Title: Proteome of human H1975 and H460 lung cancer cells with and without hydrocortisone (rows 1–176 of 352)

H1975 lung adenocarcinoma and H460 lung cancer cells were hormone-deprived in charcoal-stripped serum and then treated with the glucocorticoid hydrocortisone or with vehicle. Hydrocortisone activates the glucocorticoid receptor (GR), a ligand-dependent transcription factor. The study found that these two lines, unlike several other lung cancer lines, are not growth-arrested by glucocorticoids.

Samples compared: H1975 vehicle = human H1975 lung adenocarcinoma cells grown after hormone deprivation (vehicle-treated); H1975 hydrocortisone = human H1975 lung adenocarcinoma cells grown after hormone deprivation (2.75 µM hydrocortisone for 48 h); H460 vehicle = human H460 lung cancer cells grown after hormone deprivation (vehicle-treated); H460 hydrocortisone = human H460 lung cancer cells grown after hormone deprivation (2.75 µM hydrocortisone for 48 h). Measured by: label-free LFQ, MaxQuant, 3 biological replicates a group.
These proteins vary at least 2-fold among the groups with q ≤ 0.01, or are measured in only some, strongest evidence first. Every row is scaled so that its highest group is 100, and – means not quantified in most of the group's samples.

HSPB1	H1975 vehicle = 69, H1975 hydrocortisone = 100, H460 vehicle = <1, H460 hydrocortisone = 1
DPP3	H1975 vehicle = 99, H1975 hydrocortisone = 100, H460 vehicle = 1, H460 hydrocortisone = 2
MVP	H1975 vehicle = 100, H1975 hydrocortisone = 91, H460 vehicle = <1, H460 hydrocortisone = <1
COTL1	H1975 vehicle = 83, H1975 hydrocortisone = 100, H460 vehicle = 2, H460 hydrocortisone = 3
NXN	H1975 vehicle = 100, H1975 hydrocortisone = 58, H460 vehicle = –, H460 hydrocortisone = 2
TJP2	H1975 vehicle = 100, H1975 hydrocortisone = 71, H460 vehicle = 6, H460 hydrocortisone = 3
PGLS	H1975 vehicle = 100, H1975 hydrocortisone = 82, H460 vehicle = 5, H460 hydrocortisone = 4
PXN	H1975 vehicle = 100, H1975 hydrocortisone = 65, H460 vehicle = 3, H460 hydrocortisone = 5
AIP	H1975 vehicle = 100, H1975 hydrocortisone = 83, H460 vehicle = 5, H460 hydrocortisone = 3
NT5E	H1975 vehicle = 100, H1975 hydrocortisone = 88, H460 vehicle = 2, H460 hydrocortisone = 3
PGM1	H1975 vehicle = 100, H1975 hydrocortisone = 89, H460 vehicle = 4, H460 hydrocortisone = 3
GSR	H1975 vehicle = 8, H1975 hydrocortisone = 21, H460 vehicle = 97, H460 hydrocortisone = 100
EPB41L3	H1975 vehicle = 3, H1975 hydrocortisone = 3, H460 vehicle = 100, H460 hydrocortisone = 88
CAPG	H1975 vehicle = 100, H1975 hydrocortisone = 80, H460 vehicle = 6, H460 hydrocortisone = 8
UGP2	H1975 vehicle = 34, H1975 hydrocortisone = 100, H460 vehicle = 7, H460 hydrocortisone = 23
HMOX1	H1975 vehicle = 100, H1975 hydrocortisone = 100, H460 vehicle = 4, H460 hydrocortisone = 3
ITGA5	H1975 vehicle = 50, H1975 hydrocortisone = 100, H460 vehicle = 5, H460 hydrocortisone = –
CORO1B	H1975 vehicle = 94, H1975 hydrocortisone = 100, H460 vehicle = 12, H460 hydrocortisone = 9
LAMC1	H1975 vehicle = 3, H1975 hydrocortisone = 3, H460 vehicle = 100, H460 hydrocortisone = 94
PEA15	H1975 vehicle = 100, H1975 hydrocortisone = 92, H460 vehicle = 14, H460 hydrocortisone = 9
CAPN1	H1975 vehicle = 100, H1975 hydrocortisone = 95, H460 vehicle = –, H460 hydrocortisone = 8
SRXN1	H1975 vehicle = 10, H1975 hydrocortisone = 10, H460 vehicle = 100, H460 hydrocortisone = 86
FKBP5	H1975 vehicle = 9, H1975 hydrocortisone = 100, H460 vehicle = 11, H460 hydrocortisone = 75
TAGLN2	H1975 vehicle = 100, H1975 hydrocortisone = 80, H460 vehicle = 11, H460 hydrocortisone = 14
PDLIM7	H1975 vehicle = 92, H1975 hydrocortisone = 100, H460 vehicle = 7, H460 hydrocortisone = –
ARHGAP1	H1975 vehicle = 100, H1975 hydrocortisone = 84, H460 vehicle = 10, H460 hydrocortisone = 15
MFF	H1975 vehicle = 16, H1975 hydrocortisone = 13, H460 vehicle = 97, H460 hydrocortisone = 100
EPHX1	H1975 vehicle = 12, H1975 hydrocortisone = 10, H460 vehicle = 96, H460 hydrocortisone = 100
SCCPDH	H1975 vehicle = 13, H1975 hydrocortisone = 11, H460 vehicle = 78, H460 hydrocortisone = 100
NQO1	H1975 vehicle = 18, H1975 hydrocortisone = 16, H460 vehicle = 96, H460 hydrocortisone = 100
LGALS3	H1975 vehicle = 15, H1975 hydrocortisone = 12, H460 vehicle = 65, H460 hydrocortisone = 100
DDX54	H1975 vehicle = 11, H1975 hydrocortisone = 13, H460 vehicle = 100, H460 hydrocortisone = 87
FKBP1A	H1975 vehicle = 100, H1975 hydrocortisone = 68, H460 vehicle = 13, H460 hydrocortisone = 16
TUBB6	H1975 vehicle = 100, H1975 hydrocortisone = 94, H460 vehicle = 16, H460 hydrocortisone = 23
LIMA1	H1975 vehicle = 100, H1975 hydrocortisone = 82, H460 vehicle = 9, H460 hydrocortisone = 7
PGD	H1975 vehicle = 18, H1975 hydrocortisone = 16, H460 vehicle = 87, H460 hydrocortisone = 100
AHNAK2	H1975 vehicle = 100, H1975 hydrocortisone = 56, H460 vehicle = 3, H460 hydrocortisone = 8
UAP1	H1975 vehicle = 100, H1975 hydrocortisone = 94, H460 vehicle = –, H460 hydrocortisone = 11
CNN3	H1975 vehicle = 100, H1975 hydrocortisone = 90, H460 vehicle = 4, H460 hydrocortisone = –
ASPH	H1975 vehicle = 21, H1975 hydrocortisone = 18, H460 vehicle = 100, H460 hydrocortisone = 79
MYH9	H1975 vehicle = 100, H1975 hydrocortisone = 96, H460 vehicle = 20, H460 hydrocortisone = 20
DIAPH1	H1975 vehicle = 94, H1975 hydrocortisone = 100, H460 vehicle = 20, H460 hydrocortisone = 11
UBA6	H1975 vehicle = 100, H1975 hydrocortisone = 95, H460 vehicle = 6, H460 hydrocortisone = 8
NES	H1975 vehicle = 100, H1975 hydrocortisone = 81, H460 vehicle = 19, H460 hydrocortisone = 6
ANXA3	H1975 vehicle = 98, H1975 hydrocortisone = 100, H460 vehicle = 12, H460 hydrocortisone = 16
CAV1	H1975 vehicle = 62, H1975 hydrocortisone = 100, H460 vehicle = 12, H460 hydrocortisone = 13
ZNF638	H1975 vehicle = 19, H1975 hydrocortisone = 7, H460 vehicle = 100, H460 hydrocortisone = 90
CTSC	H1975 vehicle = 16, H1975 hydrocortisone = 17, H460 vehicle = 100, H460 hydrocortisone = 92
PKP3	H1975 vehicle = 100, H1975 hydrocortisone = 87, H460 vehicle = 23, H460 hydrocortisone = 15
AHCTF1	H1975 vehicle = 8, H1975 hydrocortisone = 11, H460 vehicle = 100, H460 hydrocortisone = 43
FADD	H1975 vehicle = 100, H1975 hydrocortisone = 74, H460 vehicle = 18, H460 hydrocortisone = 23
UGDH	H1975 vehicle = 22, H1975 hydrocortisone = 19, H460 vehicle = 100, H460 hydrocortisone = 92
VAC14	H1975 vehicle = 100, H1975 hydrocortisone = 98, H460 vehicle = 18, H460 hydrocortisone = 22
FSCN1	H1975 vehicle = 80, H1975 hydrocortisone = 100, H460 vehicle = 17, H460 hydrocortisone = 17
CLIC4	H1975 vehicle = 70, H1975 hydrocortisone = 100, H460 vehicle = 12, H460 hydrocortisone = 26
SERPINB6	H1975 vehicle = 100, H1975 hydrocortisone = 74, H460 vehicle = 16, H460 hydrocortisone = 11
GCC1	H1975 vehicle = 87, H1975 hydrocortisone = 100, H460 vehicle = –, H460 hydrocortisone = 16
RHOC	H1975 vehicle = 100, H1975 hydrocortisone = 78, H460 vehicle = 16, H460 hydrocortisone = 15
SCARB1	H1975 vehicle = 14, H1975 hydrocortisone = 23, H460 vehicle = 100, H460 hydrocortisone = 66
ISOC2	H1975 vehicle = 100, H1975 hydrocortisone = 77, H460 vehicle = 16, H460 hydrocortisone = 15
NNT	H1975 vehicle = 11, H1975 hydrocortisone = –, H460 vehicle = 76, H460 hydrocortisone = 100
APRT	H1975 vehicle = 100, H1975 hydrocortisone = 96, H460 vehicle = 20, H460 hydrocortisone = 26
TOM1	H1975 vehicle = 100, H1975 hydrocortisone = 68, H460 vehicle = 18, H460 hydrocortisone = 25
PCK2	H1975 vehicle = –, H1975 hydrocortisone = 7, H460 vehicle = 100, H460 hydrocortisone = 95
TMPO	H1975 vehicle = 25, H1975 hydrocortisone = 24, H460 vehicle = 100, H460 hydrocortisone = 90
CNN2	H1975 vehicle = 73, H1975 hydrocortisone = 100, H460 vehicle = 14, H460 hydrocortisone = 12
GLS	H1975 vehicle = 100, H1975 hydrocortisone = 70, H460 vehicle = 29, H460 hydrocortisone = 25
ATAD1	H1975 vehicle = 21, H1975 hydrocortisone = 25, H460 vehicle = 95, H460 hydrocortisone = 100
REXO2	H1975 vehicle = 100, H1975 hydrocortisone = 88, H460 vehicle = 22, H460 hydrocortisone = 26
NOP14	H1975 vehicle = 15, H1975 hydrocortisone = 21, H460 vehicle = 98, H460 hydrocortisone = 100
CTSL	H1975 vehicle = 23, H1975 hydrocortisone = 21, H460 vehicle = 100, H460 hydrocortisone = 63
YWHAH	H1975 vehicle = 100, H1975 hydrocortisone = 96, H460 vehicle = 28, H460 hydrocortisone = 35
RMDN1	H1975 vehicle = 70, H1975 hydrocortisone = 100, H460 vehicle = 16, H460 hydrocortisone = 29
RAP1GDS1	H1975 vehicle = 100, H1975 hydrocortisone = 76, H460 vehicle = –, H460 hydrocortisone = 16
GSTP1	H1975 vehicle = 94, H1975 hydrocortisone = 100, H460 vehicle = 27, H460 hydrocortisone = 38
ABRACL	H1975 vehicle = 100, H1975 hydrocortisone = 85, H460 vehicle = 15, H460 hydrocortisone = 21
ALDH3A2	H1975 vehicle = 31, H1975 hydrocortisone = 19, H460 vehicle = 97, H460 hydrocortisone = 100
SPATS2L	H1975 vehicle = 100, H1975 hydrocortisone = 78, H460 vehicle = 17, H460 hydrocortisone = 19
ANLN	H1975 vehicle = 100, H1975 hydrocortisone = 100, H460 vehicle = 9, H460 hydrocortisone = 16
SLC1A5	H1975 vehicle = 25, H1975 hydrocortisone = 28, H460 vehicle = 100, H460 hydrocortisone = 91
MBOAT7	H1975 vehicle = 100, H1975 hydrocortisone = 95, H460 vehicle = 26, H460 hydrocortisone = 25
SLC16A3	H1975 vehicle = 27, H1975 hydrocortisone = 51, H460 vehicle = 100, H460 hydrocortisone = 100
CAPNS1	H1975 vehicle = 100, H1975 hydrocortisone = 90, H460 vehicle = 26, H460 hydrocortisone = 26
CPNE3	H1975 vehicle = 100, H1975 hydrocortisone = 76, H460 vehicle = 23, H460 hydrocortisone = 27
MIF	H1975 vehicle = 100, H1975 hydrocortisone = 84, H460 vehicle = 23, H460 hydrocortisone = 32
SERPINH1	H1975 vehicle = 100, H1975 hydrocortisone = 83, H460 vehicle = 36, H460 hydrocortisone = 28
CKMT1A	H1975 vehicle = 100, H1975 hydrocortisone = 98, H460 vehicle = –, H460 hydrocortisone = 18
CPNE1	H1975 vehicle = 91, H1975 hydrocortisone = 100, H460 vehicle = 25, H460 hydrocortisone = 29
FDXR	H1975 vehicle = 23, H1975 hydrocortisone = 15, H460 vehicle = 85, H460 hydrocortisone = 100
NOL10	H1975 vehicle = 16, H1975 hydrocortisone = 22, H460 vehicle = 100, H460 hydrocortisone = 94
PON2	H1975 vehicle = 81, H1975 hydrocortisone = 100, H460 vehicle = 21, H460 hydrocortisone = 29
GTF2I	H1975 vehicle = 100, H1975 hydrocortisone = 90, H460 vehicle = 23, H460 hydrocortisone = 26
EHD1	H1975 vehicle = 100, H1975 hydrocortisone = 61, H460 vehicle = 26, H460 hydrocortisone = 18
NRBP1	H1975 vehicle = 93, H1975 hydrocortisone = 100, H460 vehicle = 20, H460 hydrocortisone = 21
LPCAT1	H1975 vehicle = 100, H1975 hydrocortisone = 76, H460 vehicle = 20, H460 hydrocortisone = 26
DDT/DDTL	H1975 vehicle = 95, H1975 hydrocortisone = 100, H460 vehicle = 27, H460 hydrocortisone = 34
ABCC1	H1975 vehicle = 14, H1975 hydrocortisone = –, H460 vehicle = 100, H460 hydrocortisone = 89
AKR1B1	H1975 vehicle = 79, H1975 hydrocortisone = 100, H460 vehicle = 25, H460 hydrocortisone = 26
SBDS	H1975 vehicle = 85, H1975 hydrocortisone = 100, H460 vehicle = 25, H460 hydrocortisone = 39
SUMF2	H1975 vehicle = 100, H1975 hydrocortisone = 97, H460 vehicle = 21, H460 hydrocortisone = 20
ACTN1	H1975 vehicle = 100, H1975 hydrocortisone = 100, H460 vehicle = 32, H460 hydrocortisone = 39
PAK2	H1975 vehicle = 100, H1975 hydrocortisone = 90, H460 vehicle = 22, H460 hydrocortisone = 25
PDXK	H1975 vehicle = 100, H1975 hydrocortisone = 100, H460 vehicle = 27, H460 hydrocortisone = 30
CDC73	H1975 vehicle = 26, H1975 hydrocortisone = 20, H460 vehicle = 100, H460 hydrocortisone = 63
L1RE1	H1975 vehicle = 100, H1975 hydrocortisone = 75, H460 vehicle = –, H460 hydrocortisone = 17
NOC3L	H1975 vehicle = 18, H1975 hydrocortisone = 15, H460 vehicle = 57, H460 hydrocortisone = 100
CARHSP1	H1975 vehicle = 87, H1975 hydrocortisone = 100, H460 vehicle = 22, H460 hydrocortisone = 35
MAP1B	H1975 vehicle = 39, H1975 hydrocortisone = 25, H460 vehicle = 100, H460 hydrocortisone = 79
SLC30A1	H1975 vehicle = 28, H1975 hydrocortisone = 29, H460 vehicle = 100, H460 hydrocortisone = 70
MTHFD2	H1975 vehicle = 28, H1975 hydrocortisone = 33, H460 vehicle = 100, H460 hydrocortisone = 90
UTP20	H1975 vehicle = 15, H1975 hydrocortisone = 16, H460 vehicle = 97, H460 hydrocortisone = 100
LDHA	H1975 vehicle = 83, H1975 hydrocortisone = 100, H460 vehicle = 30, H460 hydrocortisone = 34
SUCLA2	H1975 vehicle = 27, H1975 hydrocortisone = 22, H460 vehicle = 100, H460 hydrocortisone = 86
TUBB3	H1975 vehicle = 100, H1975 hydrocortisone = 84, H460 vehicle = 28, H460 hydrocortisone = 25
BAIAP2	H1975 vehicle = 63, H1975 hydrocortisone = 100, H460 vehicle = 13, H460 hydrocortisone = –
PTGR1	H1975 vehicle = 18, H1975 hydrocortisone = 26, H460 vehicle = 93, H460 hydrocortisone = 100
FLNA	H1975 vehicle = 94, H1975 hydrocortisone = 100, H460 vehicle = 44, H460 hydrocortisone = 32
PACSIN2	H1975 vehicle = 100, H1975 hydrocortisone = 97, H460 vehicle = 18, H460 hydrocortisone = 44
DIS3	H1975 vehicle = 21, H1975 hydrocortisone = 41, H460 vehicle = 97, H460 hydrocortisone = 100
HUWE1	H1975 vehicle = 100, H1975 hydrocortisone = 92, H460 vehicle = 26, H460 hydrocortisone = 26
COMT	H1975 vehicle = 100, H1975 hydrocortisone = 96, H460 vehicle = 31, H460 hydrocortisone = 31
SRC	H1975 vehicle = 34, H1975 hydrocortisone = 24, H460 vehicle = 96, H460 hydrocortisone = 100
PIP4K2C	H1975 vehicle = 92, H1975 hydrocortisone = 100, H460 vehicle = 28, H460 hydrocortisone = 27
PPP2R1A	H1975 vehicle = 100, H1975 hydrocortisone = 96, H460 vehicle = 34, H460 hydrocortisone = 35
RALB	H1975 vehicle = 100, H1975 hydrocortisone = 100, H460 vehicle = 29, H460 hydrocortisone = 33
MAP2K2	H1975 vehicle = 83, H1975 hydrocortisone = 100, H460 vehicle = 18, H460 hydrocortisone = 24
TALDO1	H1975 vehicle = 35, H1975 hydrocortisone = 39, H460 vehicle = 100, H460 hydrocortisone = 88
UHRF1	H1975 vehicle = 68, H1975 hydrocortisone = 100, H460 vehicle = –, H460 hydrocortisone = 16
NAMPT	H1975 vehicle = 32, H1975 hydrocortisone = 37, H460 vehicle = 56, H460 hydrocortisone = 100
SH3BGRL3	H1975 vehicle = 100, H1975 hydrocortisone = 100, H460 vehicle = 27, H460 hydrocortisone = 28
F11R	H1975 vehicle = 100, H1975 hydrocortisone = 99, H460 vehicle = 24, H460 hydrocortisone = 21
TRIM28	H1975 vehicle = 90, H1975 hydrocortisone = 100, H460 vehicle = 43, H460 hydrocortisone = 37
CD44	H1975 vehicle = 100, H1975 hydrocortisone = 93, H460 vehicle = 27, H460 hydrocortisone = 19
SFN	H1975 vehicle = 90, H1975 hydrocortisone = 100, H460 vehicle = 28, H460 hydrocortisone = 32
SMS	H1975 vehicle = 98, H1975 hydrocortisone = 100, H460 vehicle = 30, H460 hydrocortisone = 30
P4HA2	H1975 vehicle = 76, H1975 hydrocortisone = 100, H460 vehicle = 22, H460 hydrocortisone = –
RDH13	H1975 vehicle = 100, H1975 hydrocortisone = 93, H460 vehicle = 27, H460 hydrocortisone = 31
CSNK2A1/CSNK2A3	H1975 vehicle = 97, H1975 hydrocortisone = 100, H460 vehicle = 29, H460 hydrocortisone = 29
PUDP	H1975 vehicle = 100, H1975 hydrocortisone = 95, H460 vehicle = 29, H460 hydrocortisone = 29
PLIN3	H1975 vehicle = 100, H1975 hydrocortisone = 87, H460 vehicle = 22, H460 hydrocortisone = 24
SUN1	H1975 vehicle = 95, H1975 hydrocortisone = 100, H460 vehicle = 23, H460 hydrocortisone = 26
CD55	H1975 vehicle = –, H1975 hydrocortisone = 19, H460 vehicle = 100, H460 hydrocortisone = 83
OGA	H1975 vehicle = 81, H1975 hydrocortisone = 100, H460 vehicle = 24, H460 hydrocortisone = 39
CAP1	H1975 vehicle = 92, H1975 hydrocortisone = 100, H460 vehicle = 36, H460 hydrocortisone = 34
KRT18	H1975 vehicle = 88, H1975 hydrocortisone = 100, H460 vehicle = 37, H460 hydrocortisone = 61
ZYX	H1975 vehicle = 94, H1975 hydrocortisone = 100, H460 vehicle = 33, H460 hydrocortisone = 27
DDX21	H1975 vehicle = 37, H1975 hydrocortisone = 41, H460 vehicle = 100, H460 hydrocortisone = 91
ANXA1	H1975 vehicle = 100, H1975 hydrocortisone = 100, H460 vehicle = 39, H460 hydrocortisone = 50
ADK	H1975 vehicle = 93, H1975 hydrocortisone = 100, H460 vehicle = 32, H460 hydrocortisone = 34
TMEM43	H1975 vehicle = 82, H1975 hydrocortisone = 100, H460 vehicle = 29, H460 hydrocortisone = 39
DNM2	H1975 vehicle = 100, H1975 hydrocortisone = 97, H460 vehicle = 20, H460 hydrocortisone = 21
MT2A/MT1M/MT1G	H1975 vehicle = 27, H1975 hydrocortisone = 100, H460 vehicle = –, H460 hydrocortisone = –
CARS1	H1975 vehicle = 82, H1975 hydrocortisone = 100, H460 vehicle = 29, H460 hydrocortisone = 48
LGMN	H1975 vehicle = 100, H1975 hydrocortisone = 65, H460 vehicle = 29, H460 hydrocortisone = –
CHCHD2/CHCHD2P9	H1975 vehicle = 99, H1975 hydrocortisone = 100, H460 vehicle = 29, H460 hydrocortisone = 20
RIF1	H1975 vehicle = 24, H1975 hydrocortisone = 22, H460 vehicle = 100, H460 hydrocortisone = 60
PROCR	H1975 vehicle = 33, H1975 hydrocortisone = 25, H460 vehicle = 100, H460 hydrocortisone = 93
CAPN2	H1975 vehicle = 96, H1975 hydrocortisone = 100, H460 vehicle = 23, H460 hydrocortisone = 35
DOHH	H1975 vehicle = 100, H1975 hydrocortisone = 85, H460 vehicle = 20, H460 hydrocortisone = 29
PRKAR1A	H1975 vehicle = 100, H1975 hydrocortisone = 84, H460 vehicle = 34, H460 hydrocortisone = 32
TXNDC17	H1975 vehicle = 100, H1975 hydrocortisone = 86, H460 vehicle = 33, H460 hydrocortisone = 30
ANXA5	H1975 vehicle = 78, H1975 hydrocortisone = 100, H460 vehicle = 36, H460 hydrocortisone = 37
FAM114A2	H1975 vehicle = 82, H1975 hydrocortisone = 100, H460 vehicle = –, H460 hydrocortisone = 28
CDC37	H1975 vehicle = 96, H1975 hydrocortisone = 100, H460 vehicle = 39, H460 hydrocortisone = 39
PYGL	H1975 vehicle = 94, H1975 hydrocortisone = 100, H460 vehicle = 30, H460 hydrocortisone = 38
TXNRD1	H1975 vehicle = 39, H1975 hydrocortisone = 39, H460 vehicle = 88, H460 hydrocortisone = 100
MYL12B/MYL12A	H1975 vehicle = 100, H1975 hydrocortisone = 75, H460 vehicle = 25, H460 hydrocortisone = 23
UBE2S	H1975 vehicle = 68, H1975 hydrocortisone = 100, H460 vehicle = 37, H460 hydrocortisone = 27
ESYT1	H1975 vehicle = 100, H1975 hydrocortisone = 89, H460 vehicle = 38, H460 hydrocortisone = 38
PAPSS2	H1975 vehicle = 43, H1975 hydrocortisone = 36, H460 vehicle = 95, H460 hydrocortisone = 100
ACAA1	H1975 vehicle = 95, H1975 hydrocortisone = 100, H460 vehicle = 33, H460 hydrocortisone = 38
CPD	H1975 vehicle = 54, H1975 hydrocortisone = 100, H460 vehicle = 31, H460 hydrocortisone = 29
PNPT1	H1975 vehicle = 35, H1975 hydrocortisone = 39, H460 vehicle = 100, H460 hydrocortisone = 90
PFKL	H1975 vehicle = 100, H1975 hydrocortisone = 84, H460 vehicle = 23, H460 hydrocortisone = 42
ZFR	H1975 vehicle = 24, H1975 hydrocortisone = 46, H460 vehicle = 100, H460 hydrocortisone = 92
PLS3	H1975 vehicle = 100, H1975 hydrocortisone = 100, H460 vehicle = 42, H460 hydrocortisone = 44

FKBP5, a classic GR target gene, rises sharply with hydrocortisone in both lines, confirming receptor activation. Most other variation separates the two cell lines rather than the treatments: NRF2-driven antioxidant enzymes such as NQO1, SRXN1, GSR and EPHX1 are far higher in H460, while HSPB1, MVP and HMOX1 are higher in H1975.